## Bronchoalveolar lavage fluid proteins in female rats from 3 to 180 days after inhaling NM-401 multi-walled carbon nanotubes at two doses

Adult female Sprague Dawley rats breathed an aerosol of NM-401, a long, thick, pristine multi-walled carbon nanotube, at 0.5 or 1.5 mg/m3 for 6 hours a day, 5 days a week, over 4 weeks. Unexposed controls were sampled alongside them. Bronchoalveolar lavage fluid, which holds the proteins and cells washed from the airways and alveoli, was collected 3, 30, 90 and 180 days after exposure ended. Inhaled carbon nanotubes are fibre-like and persist in the lung, and this material is known to draw neutrophils into the alveoli.

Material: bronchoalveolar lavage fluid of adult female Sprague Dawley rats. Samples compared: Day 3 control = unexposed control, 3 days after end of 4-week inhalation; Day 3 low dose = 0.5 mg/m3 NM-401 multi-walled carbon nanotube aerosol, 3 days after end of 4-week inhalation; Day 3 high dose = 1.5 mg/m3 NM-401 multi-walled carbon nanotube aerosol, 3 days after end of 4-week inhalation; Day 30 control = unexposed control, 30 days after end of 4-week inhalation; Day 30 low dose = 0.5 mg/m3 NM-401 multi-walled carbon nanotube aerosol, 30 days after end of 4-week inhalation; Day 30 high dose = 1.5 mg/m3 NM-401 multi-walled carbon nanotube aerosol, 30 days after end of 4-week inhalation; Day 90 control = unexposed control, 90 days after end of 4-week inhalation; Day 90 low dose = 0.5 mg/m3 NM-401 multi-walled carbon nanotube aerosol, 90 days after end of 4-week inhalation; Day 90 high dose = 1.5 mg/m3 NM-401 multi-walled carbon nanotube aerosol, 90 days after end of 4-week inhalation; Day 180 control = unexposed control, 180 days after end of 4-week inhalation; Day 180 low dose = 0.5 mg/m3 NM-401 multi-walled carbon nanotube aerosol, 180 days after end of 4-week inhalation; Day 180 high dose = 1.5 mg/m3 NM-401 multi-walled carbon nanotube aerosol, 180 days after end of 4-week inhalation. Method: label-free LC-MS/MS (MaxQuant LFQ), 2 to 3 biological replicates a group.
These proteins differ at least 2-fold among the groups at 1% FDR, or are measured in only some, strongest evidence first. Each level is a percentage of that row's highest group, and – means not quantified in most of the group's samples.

gene_name	Day 3 control	Day 3 low dose	Day 3 high dose	Day 30 control	Day 30 low dose	Day 30 high dose	Day 90 control	Day 90 low dose	Day 90 high dose	Day 180 control	Day 180 low dose	Day 180 high dose
Pdcd6	14	15	3	8	30	22	36	67	96	45	69	100
Ftl1/Ripor2	19	11	<1	13	19	17	6	6	6	7	10	100
Chi3l1	25	41	46	14	27	61	11	14	40	14	6	100
Tmsb4x	13	9	24	11	17	15	79	100	64	91	98	72
Mcpt10	88	6	21	100	85	14	32	2	3	3	–	18
Sod1	96	51	12	93	78	100	92	80	27	90	40	70
C7	18	41	58	7	38	48	43	51	96	18	32	100
Tf	34	30	100	28	35	33	22	24	29	19	13	33
Lpl	7	24	32	6	26	100	9	36	66	18	26	78
B2m	44	21	10	31	43	31	24	38	57	36	44	100
Apoh	61	71	55	61	100	94	55	19	–	47	6	20
Dpp4	15	33	83	–	30	86	–	11	85	–	7	100
A1bgl1	4	10	22	14	37	54	92	30	100	41	11	34
Calr	98	97	100	80	70	60	22	11	38	27	30	29
Met	14	22	34	14	24	23	11	15	48	–	10	100
Mpo	–	41	100	–	–	32	11	8	47	–	–	–
Uba52/Rps27a/Ubb/…	50	58	100	48	51	50	24	18	23	24	16	30
Mob1a	49	56	57	87	63	51	18	21	20	–	100	80
Dync1h1	40	9	37	100	54	35	79	50	27	94	71	16
Fth1	75	51	18	42	39	71	38	58	40	39	13	100
Npl	–	–	–	–	–	34	10	18	32	–	–	100
Vim	63	53	100	38	32	73	13	23	57	33	33	36
Afm	17	46	32	28	63	70	61	79	82	48	52	100
Csrp1	62	48	27	61	43	70	83	100	45	50	44	13
Chia	91	88	89	28	28	51	28	17	81	45	29	100
Serpina3k	21	49	61	29	49	84	57	63	100	39	34	56
Cst3	100	19	26	62	40	18	68	40	18	36	21	25
Xdh	19	100	90	18	53	84	33	68	89	28	59	94
Capns1	66	100	61	79	78	58	37	88	99	52	22	–
C4	27	37	45	22	33	66	25	37	62	25	28	100
Ppl	100	–	–	59	61	17	33	41	32	18	–	–
Flrt3	94	24	–	55	46	34	54	48	48	100	59	100
Mst1	32	30	29	31	27	39	21	28	22	47	41	100
Rpl12	49	42	60	69	62	28	33	31	28	95	100	92
C1s	41	37	100	–	38	73	24	41	72	51	–	–
Pepd	20	50	100	26	45	83	51	90	86	64	91	74
Myl12b/Rlc-a/Myl9	79	53	44	39	42	48	28	60	55	99	100	59
Rpl28	23	–	–	–	–	–	59	72	100	36	57	–
Eif6	–	45	–	–	–	–	29	25	27	100	–	–
Pafah1b3	50	40	29	79	69	48	39	29	42	61	100	37
Cct2	32	61	53	52	61	62	92	77	80	87	100	78
Eif5a	44	27	52	32	44	47	50	35	26	100	67	59
Cfd	45	60	85	33	56	84	71	100	79	25	37	84
A1bg	25	31	36	37	81	100	79	73	100	76	67	49
Nsfl1c	66	40	39	47	50	55	65	32	37	79	100	89
Ttgn1	–	–	–	–	–	–	–	38	41	–	30	100
Agr2	88	100	42	64	54	45	77	32	60	37	34	31
Hpx	75	99	100	90	91	66	49	49	50	45	35	62
S100a13	61	36	37	63	49	39	56	54	51	97	87	100
Cnpy2	88	76	79	100	71	63	43	31	54	50	–	56
Dynlrb2	73	91	83	100	56	47	54	34	34	–	–	–
Agt	39	56	61	43	55	78	51	56	98	54	45	100
Dcps	–	47	–	96	36	38	69	78	64	95	100	75
Lcp1	40	59	62	45	65	87	47	47	100	43	49	72
Pltp	92	–	–	–	74	100	42	99	–	69	55	86
Tsn	–	81	100	60	–	66	54	43	55	66	57	51

Myeloperoxidase, a neutrophil granule enzyme, peaks in the high-dose group at day 3, is lower at days 30 and 90, and is not detected in any group at day 180. That pattern fits early neutrophilic inflammation that fades over time. Lavage fluid mixes plasma-derived proteins with cells, and histone levels differ between groups, so part of the variation may reflect how many cells each lavage contained.